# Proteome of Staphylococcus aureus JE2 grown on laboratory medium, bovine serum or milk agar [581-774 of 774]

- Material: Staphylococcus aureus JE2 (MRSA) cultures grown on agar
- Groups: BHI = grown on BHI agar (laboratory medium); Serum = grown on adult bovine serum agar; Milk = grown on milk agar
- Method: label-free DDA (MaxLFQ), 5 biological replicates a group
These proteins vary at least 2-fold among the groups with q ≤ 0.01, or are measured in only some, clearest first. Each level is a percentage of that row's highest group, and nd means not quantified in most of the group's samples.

- fruA, Fructose specific permease; BHI = 100, Serum = 38, Milk = 99
- opuCa, Quaternary amine transport ATP-binding protein; BHI = 64, Serum = 36, Milk = 100
- SAUSA300_1248, Uncharacterized protein SAUSA300_1248; BHI = 100, Serum = 38, Milk = 53
- leuA, 2-isopropylmalate synthase; BHI = 26, Serum = 100, Milk = 38
- SAUSA300_1321, Bacilliredoxin SAUSA300_1321; BHI = 100, Serum = 56, Milk = 30
- SAUSA300_1692, PepSY domain-containing protein; BHI = 29, Serum = 100, Milk = 76
- glcB, PTS system glucoside-specific EIICBA component; BHI = 39, Serum = 100, Milk = 84
- ybeY, Endoribonuclease YbeY; BHI = 80, Serum = 36, Milk = 100
- rpsQ, Small ribosomal subunit protein uS17; BHI = 100, Serum = 37, Milk = 75
- gntR, Gluconate operon transcriptional repressor; BHI = 54, Serum = 32, Milk = 100
- dnaB, Replicative DNA helicase; BHI = 41, Serum = 100, Milk = 75
- SAUSA300_1369, Pyridine nucleotide-disulfide oxidoreductase; BHI = 100, Serum = 41, Milk = 52
- rbsK, Ribokinase; BHI = 44, Serum = 100, Milk = 81
- SAUSA300_0340, FMN-dependent NADPH-azoreductase; BHI = 43, Serum = 100, Milk = 41
- scpB, Segregation and condensation protein B; BHI = 41, Serum = 100, Milk = 52
- dltD, Protein DltD; BHI = 65, Serum = 46, Milk = 100
- nadE, NH(3)-dependent NAD(+) synthetase; BHI = 100, Serum = 85, Milk = 44
- purR, Pur operon repressor; BHI = 45, Serum = 79, Milk = 100
- SAUSA300_1492, Putative lipoprotein; BHI = 100, Serum = 45, Milk = nd
- SAUSA300_2348, Uncharacterized protein; BHI = 56, Serum = 100, Milk = 32
- gcvPA, Probable glycine dehydrogenase (decarboxylating) subunit 1; BHI = 43, Serum = 64, Milk = 100
- SAUSA300_1843, D-isomer specific 2-hydroxyacid dehydrogenase family protein; BHI = 42, Serum = 79, Milk = 100
- SAUSA300_0177, Acyl-CoA dehydrogenase; BHI = 43, Serum = 100, Milk = 89
- hprK, HPr kinase/phosphorylase; BHI = 99, Serum = 100, Milk = 46
- dnaG, DNA primase; BHI = 40, Serum = 38, Milk = 100
- SAUSA300_2209, Uncharacterized protein; BHI = 47, Serum = 100, Milk = 90
- SAUSA300_0923, Serine protease HtrA-like; BHI = 100, Serum = 39, Milk = 55
- SAUSA300_0552, Bacillithiol biosynthesis deacetylase BshB2; BHI = 84, Serum = 100, Milk = 37
- SAUSA300_1962, PhiPVL ORF39-like protein; BHI = 27, Serum = 57, Milk = 100
- SAUSA300_0538, Uncharacterized epimerase/dehydratase SAUSA300_0538; BHI = 58, Serum = 43, Milk = 100
- ptsI, Phosphoenolpyruvate-protein phosphotransferase; BHI = 100, Serum = 90, Milk = 47
- SAUSA300_1698, YtxH domain-containing protein; BHI = 100, Serum = 54, Milk = 39
- mutS2, Endonuclease MutS2; BHI = 26, Serum = 100, Milk = 77
- murG, UDP-N-acetylglucosamine--N-acetylmuramyl-(pentapeptide) pyrophosphoryl-undecaprenol N-acetylglucosamine transferase; BHI = 45, Serum = 100, Milk = 97
- fabF, 3-oxoacyl-[acyl-carrier-protein] synthase 2; BHI = 100, Serum = 87, Milk = 47
- SAUSA300_2527, Uncharacterized protein; BHI = 100, Serum = 49, Milk = 29
- murB, UDP-N-acetylenolpyruvoylglucosamine reductase; BHI = 94, Serum = 46, Milk = 100
- SAUSA300_1466, 2-oxoisovalerate dehydrogenase subunit alpha; BHI = 78, Serum = 100, Milk = 35
- SAUSA300_1864, Putative membrane protein; BHI = 36, Serum = 100, Milk = 43
- SAUSA300_2246, YokE-like PH domain-containing protein; BHI = 100, Serum = 38, Milk = 39
- lysS, Lysine--tRNA ligase; BHI = 100, Serum = 89, Milk = 47
- rpmG1, Large ribosomal subunit protein bL33A; BHI = 23, Serum = nd, Milk = 100
- SAUSA300_1491, Proline dipeptidase; BHI = 57, Serum = 100, Milk = 48
- SAUSA300_1656, Putative universal stress protein SAUSA300_1656; BHI = 43, Serum = 100, Milk = 73
- odhB, Dihydrolipoyllysine-residue succinyltransferase component of 2-oxoglutarate dehydrogenase complex; BHI = 48, Serum = 78, Milk = 100
- SAUSA300_0049, Uncharacterized protein; BHI = 100, Serum = 28, Milk = 51
- SAUSA300_0534, Amidohydrolase; BHI = 47, Serum = 42, Milk = 100
- rpsA, Small ribosomal subunit protein bS1; BHI = 76, Serum = 100, Milk = 50
- asnS, Asparagine--tRNA ligase; BHI = 75, Serum = 46, Milk = 100
- rsgA, Small ribosomal subunit biogenesis GTPase RsgA; BHI = 100, Serum = 27, Milk = 32
- acuA, Acetoin utilization protein AcuA; BHI = nd, Serum = 35, Milk = 100
- mtnN, 5'-methylthioadenosine/S-adenosylhomocysteine nucleosidase; BHI = 100, Serum = 77, Milk = 44
- mnmG, tRNA uridine 5-carboxymethylaminomethyl modification enzyme MnmG; BHI = 100, Serum = 94, Milk = 42
- A0A0H2XG72, D-serine/D-alanine/glycine transporter; BHI = 37, Serum = 100, Milk = nd
- glyQS, Glycine--tRNA ligase; BHI = 47, Serum = 100, Milk = 58
- SAUSA300_2513, NmrA-like domain-containing protein; BHI = 43, Serum = 100, Milk = 56
- pyrD, Dihydroorotate dehydrogenase (quinone); BHI = 100, Serum = 50, Milk = 61
- SAUSA300_0330, Ascorbate-specific PTS system EIIC component; BHI = 50, Serum = 100, Milk = 35
- lyrA, Lysostaphin resistance protein A; BHI = 39, Serum = 44, Milk = 100
- ldh2, L-lactate dehydrogenase 2; BHI = 97, Serum = 49, Milk = 100
- lytH, Probable cell wall amidase LytH; BHI = 69, Serum = 40, Milk = 100
- gyrB, DNA gyrase subunit B; BHI = 57, Serum = 46, Milk = 100
- queA, S-adenosylmethionine:tRNA ribosyltransferase-isomerase; BHI = 100, Serum = 36, Milk = 36
- ahpF, Alkyl hydroperoxide reductase subunit F; BHI = 46, Serum = 100, Milk = 55
- SAUSA300_2631, Putative N-acetyltransferase; BHI = 30, Serum = 100, Milk = 32
- SAUSA300_0981, Class I SAM-dependent rRNA methyltransferase; BHI = 48, Serum = 84, Milk = 100
- xpt, Xanthine phosphoribosyltransferase; BHI = 51, Serum = 42, Milk = 100
- SAUSA300_1961, PhiPVL ORF41-like protein; BHI = 51, Serum = 32, Milk = 100
- SAUSA300_0329, Putative oxidoreductase; BHI = 47, Serum = 92, Milk = 100
- SAUSA300_1899, Isochorismatase-like domain-containing protein; BHI = 100, Serum = 31, Milk = 34
- glmU, Bifunctional protein GlmU; BHI = 100, Serum = 71, Milk = 41
- putA, proline dehydrogenase; BHI = 49, Serum = 100, Milk = 98
- arcB, Ornithine carbamoyltransferase; BHI = 100, Serum = nd, Milk = 29
- SAUSA300_2289, DUF805 domain-containing protein; BHI = 56, Serum = 34, Milk = 100
- SAUSA300_2255, Monooxygenase family protein; BHI = 51, Serum = 100, Milk = 47
- SAUSA300_1729, NERD domain-containing protein; BHI = 47, Serum = 62, Milk = 100
- nagB, Glucosamine-6-phosphate deaminase; BHI = 43, Serum = 100, Milk = 47
- SAUSA300_0308, Putative hemin transport system permease protein HrtB; BHI = 33, Serum = 32, Milk = 100
- cysS, Cysteine--tRNA ligase; BHI = 85, Serum = 100, Milk = 46
- hssS, Heme sensor protein HssS; BHI = 35, Serum = 100, Milk = 94
- SAUSA300_2387, NAD dependent epimerase/dehydratase family protein; BHI = 100, Serum = 45, Milk = 88
- SAUSA300_0209, Maltodextrin-binding protein; BHI = 42, Serum = 100, Milk = 98
- SAUSA300_1689, UPF0354 protein SAUSA300_1689; BHI = 100, Serum = 71, Milk = 42
- SAUSA300_0317, MurR/RpiR family transcriptional regulator; BHI = 63, Serum = 41, Milk = 100
- rnhC, Ribonuclease HIII; BHI = 100, Serum = 30, Milk = 91
- nusB, Transcription antitermination protein NusB; BHI = 100, Serum = 63, Milk = 38
- SAUSA300_0687, Putative hemolysin; BHI = 32, Serum = 87, Milk = 100
- cysE, Serine acetyltransferase; BHI = 51, Serum = 100, Milk = 44
- rnr, Ribonuclease R; BHI = 49, Serum = 100, Milk = 50
- guaC, GMP reductase; BHI = 35, Serum = 100, Milk = 36
- SAUSA300_1583, Rrf2 family transcriptional regulator; BHI = 95, Serum = 100, Milk = 48
- rplN, Large ribosomal subunit protein uL14; BHI = 100, Serum = 48, Milk = 70
- SAUSA300_1792, YhaN AAA domain-containing protein; BHI = 50, Serum = 93, Milk = 100
- SAUSA300_0938, Phage protein; BHI = 100, Serum = 47, Milk = 67
- nadK, NAD kinase; BHI = 44, Serum = 100, Milk = 78
- araB, Ribulokinase; BHI = 43, Serum = 96, Milk = 100
- SAUSA300_0779, Phage protein; BHI = 100, Serum = nd, Milk = 37
- sdhA, succinate dehydrogenase; BHI = 50, Serum = 66, Milk = 100
- rqcP, RNA-binding S4 domain-containing protein; BHI = 100, Serum = 79, Milk = 29
- rpoF, RNA polymerase sigma factor; BHI = 100, Serum = nd, Milk = 38
- SAUSA300_1560, Uncharacterized protein; BHI = 35, Serum = 83, Milk = 100
- pyrG, CTP synthase; BHI = 100, Serum = 44, Milk = 56
- tagA, N-acetylglucosaminyldiphosphoundecaprenol N-acetyl-beta-D-mannosaminyltransferase; BHI = 43, Serum = 100, Milk = 75
- alr2, Alanine racemase; BHI = nd, Serum = 100, Milk = 41
- copB, Probable copper-transporting P-type ATPase B; BHI = 37, Serum = 38, Milk = 100
- SAUSA300_1716, FAD-dependent urate hydroxylase HpyO/Asp monooxygenase CreE-like FAD/NAD(P)-binding domain-containing protein; BHI = 49, Serum = 44, Milk = 100
- SAUSA300_0173, DUF4242 domain-containing protein; BHI = 100, Serum = 68, Milk = 49
- cinA, Putative competence-damage inducible protein; BHI = 43, Serum = 86, Milk = 100
- rplV, Large ribosomal subunit protein uL22; BHI = 100, Serum = 46, Milk = 51
- SAUSA300_2626, DinB-like domain-containing protein; BHI = 100, Serum = 34, Milk = 52
- hptR, Transcriptional regulatory protein HptR; BHI = 47, Serum = 100, Milk = 82
- ctpA, Probable CtpA-like serine protease; BHI = 100, Serum = 49, Milk = 97
- SAUSA300_1710, Putative lysophospholipase; BHI = 38, Serum = 74, Milk = 100
- recR, Recombination protein RecR; BHI = 100, Serum = 30, Milk = nd
- SAUSA300_0089, tRNA-dihydrouridine synthase; BHI = 100, Serum = 51, Milk = 41
- clpP, ATP-dependent Clp protease proteolytic subunit; BHI = 96, Serum = 100, Milk = 49
- hutG, Formimidoylglutamase; BHI = 100, Serum = 91, Milk = 46
- SAUSA300_1519, GTP cyclohydrolase 1 type 2 homolog; BHI = 66, Serum = 100, Milk = 46
- SAUSA300_2070, Threonylcarbamoyl-AMP synthase; BHI = 66, Serum = 43, Milk = 100
- miaB, tRNA-2-methylthio-N(6)-dimethylallyladenosine synthase; BHI = 100, Serum = 34, Milk = 54
- nnrD, ADP-dependent (S)-NAD(P)H-hydrate dehydratase; BHI = 100, Serum = 38, Milk = nd
- SAUSA300_0483, Tetrapyrrole methylase family protein; BHI = 32, Serum = 100, Milk = 42
- SAUSA300_1004, Uncharacterized protein; BHI = 36, Serum = 60, Milk = 100
- SAUSA300_0980, Putative membrane protein; BHI = nd, Serum = 37, Milk = 100
- rplP, Large ribosomal subunit protein uL16; BHI = 100, Serum = 44, Milk = 87
- SAUSA300_0460, Protein from nitrogen regulatory protein P-II (GLNB) family; BHI = 100, Serum = 35, Milk = nd
- SAUSA300_0593, Cytosolic protein; BHI = 100, Serum = 35, Milk = 54
- SAUSA300_0377, Putative lipoprotein; BHI = 100, Serum = 90, Milk = 46
- SAUSA300_2615, Uncharacterized protein; BHI = nd, Serum = 100, Milk = 38
- gmk, Guanylate kinase; BHI = 100, Serum = 47, Milk = 75
- pyrH, Uridylate kinase; BHI = 70, Serum = 50, Milk = 100
- SAUSA300_1667, Putative glycerophosphoryl diester phosphodiesterase; BHI = 100, Serum = 32, Milk = 47
- gtfB, UDP-N-acetylglucosamine--peptide N-acetylglucosaminyltransferase stabilizing protein GtfB; BHI = 47, Serum = 49, Milk = 100
- folP, Dihydropteroate synthase; BHI = 48, Serum = 72, Milk = 100
- SAUSA300_2068, UPF0340 protein SAUSA300_2068; BHI = 49, Serum = 100, Milk = 45
- pyrR, Bifunctional protein PyrR; BHI = 47, Serum = 100, Milk = 85
- dnaI, Primosomal protein DnaI; BHI = 46, Serum = 100, Milk = 77
- tetR, Biofilm operon icaADBC HTH-type negative transcriptional regulator IcaR; BHI = 100, Serum = 40, Milk = 39
- SAUSA300_0508, Excinuclease ABC subunit B; BHI = 100, Serum = 46, Milk = 91
- SAUSA300_1129, UPF0122 protein SAUSA300_1129; BHI = 100, Serum = 39, Milk = 42
- scn, Staphylococcal complement inhibitor; BHI = 39, Serum = 45, Milk = 100
- lytN, Probable cell wall hydrolase LytN; BHI = 100, Serum = 47, Milk = 88
- SAUSA300_1042, DNA polymerase beta; BHI = 100, Serum = 45, Milk = 47
- SAUSA300_0726, Glycerate kinase family protein; BHI = 50, Serum = 100, Milk = 46
- walK, Sensor protein kinase WalK; BHI = 44, Serum = 100, Milk = 95
- SAUSA300_2525, Fructosamine kinase family protein; BHI = 46, Serum = 52, Milk = 100
- SAUSA300_1342, YpoC-like domain-containing protein; BHI = 100, Serum = 69, Milk = 46
- mazF, Endoribonuclease MazF; BHI = 100, Serum = 44, Milk = nd
- SAUSA300_1449, MutT/nudix family protein; BHI = 66, Serum = 44, Milk = 100
- SAUSA300_2381, Peptidase C39-like domain-containing protein; BHI = nd, Serum = 100, Milk = 37
- SAUSA300_0394, FAD/NAD(P)-binding Rossmann fold Superfamily; BHI = 94, Serum = 46, Milk = 100
- ilvB, Acetolactate synthase; BHI = 47, Serum = 100, Milk = 44
- bshC, Putative cysteine ligase BshC; BHI = 100, Serum = 46, Milk = 87
- nanA, N-acetylneuraminate lyase; BHI = 48, Serum = 46, Milk = 100
- SAUSA300_1606, DUF4930 family protein; BHI = 100, Serum = 44, Milk = 55
- SAUSA300_2431, Putative helicase; BHI = 58, Serum = 49, Milk = 100
- SAUSA300_2085, DUF2750 domain-containing protein; BHI = 93, Serum = 37, Milk = 100
- parC, DNA topoisomerase 4 subunit A; BHI = 100, Serum = 47, Milk = 58
- accD, Acetyl-coenzyme A carboxylase carboxyl transferase subunit beta; BHI = 87, Serum = 46, Milk = 100
- SAUSA300_2403, Putative lipoprotein; BHI = 70, Serum = 49, Milk = 100
- hsdR, Type I restriction enzyme endonuclease subunit; BHI = 48, Serum = 42, Milk = 100
- SAUSA300_0362, Mechanosensitive ion channel family protein; BHI = 48, Serum = 100, Milk = 95
- aroB, 3-dehydroquinate synthase; BHI = 49, Serum = 100, Milk = 47
- SAUSA300_1296, DUF1033 family protein; BHI = 100, Serum = 44, Milk = 57
- ilvN, acetolactate synthase; BHI = nd, Serum = 45, Milk = 100
- SAUSA300_2287, Putative membrane protein; BHI = 38, Serum = nd, Milk = 100
- SAUSA300_1580, Bacterial luciferase family protein; BHI = 41, Serum = 83, Milk = 100
- SAUSA300_0641, Putative lipase/esterase; BHI = 48, Serum = nd, Milk = 100
- SAUSA300_1088, Glyoxalase family protein; BHI = 46, Serum = 100, Milk = 51
- fur, Ferric uptake regulation protein; BHI = 100, Serum = 48, Milk = 80
- topB, DNA topoisomerase 3; BHI = 60, Serum = 40, Milk = 100
- mvk, mevalonate kinase; BHI = 48, Serum = 52, Milk = 100
- psuG, Pseudouridine-5-phosphate glycosidase; BHI = nd, Serum = 100, Milk = 48
- SAUSA300_0748, Nucleotide-binding protein SAUSA300_0748; BHI = 45, Serum = 51, Milk = 100
- SAUSA300_2087, Peptidase M20 domain-containing protein 2; BHI = 45, Serum = 77, Milk = 100
- SAUSA300_1701, NAD(P)/FAD-dependent oxidoreductase; BHI = 44, Serum = 100, Milk = nd
- SAUSA300_0328, lipoate--protein ligase; BHI = nd, Serum = 48, Milk = 100
- alr, Alanine racemase; BHI = 100, Serum = 65, Milk = 50
- SAUSA300_0832, DUF86 domain-containing protein; BHI = 100, Serum = 55, Milk = 49
- SAUSA300_1650, Uncharacterized protein; BHI = 71, Serum = 100, Milk = 46
- SAUSA300_2314, CDP-glycerol glycerophosphotransferase family protein; BHI = 49, Serum = 92, Milk = 100
- ptpB, Low molecular weight protein-tyrosine-phosphatase PtpB; BHI = 72, Serum = 100, Milk = 46
- SAUSA300_0828, 5-nucleotidase family protein; BHI = 50, Serum = 94, Milk = 100
- SAUSA300_2218, Staphylococcal accessory regulator; BHI = 100, Serum = 61, Milk = 48
- coaD, Phosphopantetheine adenylyltransferase; BHI = 100, Serum = 93, Milk = 45
- SAUSA300_1573, Putative pre-16S rRNA nuclease; BHI = 100, Serum = 84, Milk = 49
- SAUSA300_2256, Putative N-acetylmuramoyl-L-alanine amidase; BHI = 49, Serum = nd, Milk = 100
- tagX, Putative glycosyltransferase TagX; BHI = 49, Serum = 92, Milk = 100
- hisD, Histidinol dehydrogenase; BHI = nd, Serum = 100, Milk = 60
- fdhD, Sulfur carrier protein FdhD; BHI = nd, Serum = 49, Milk = 100
- sceD, Probable transglycosylase SceD; BHI = nd, Serum = nd, Milk = 100
- pstS, Phosphate-binding protein PstS; BHI = nd, Serum = nd, Milk = 100
- SAUSA300_0723, GrpB family protein; BHI = 100, Serum = nd, Milk = nd
- SAUSA300_2349, Formate/nitrite transporter family protein; BHI = nd, Serum = nd, Milk = 100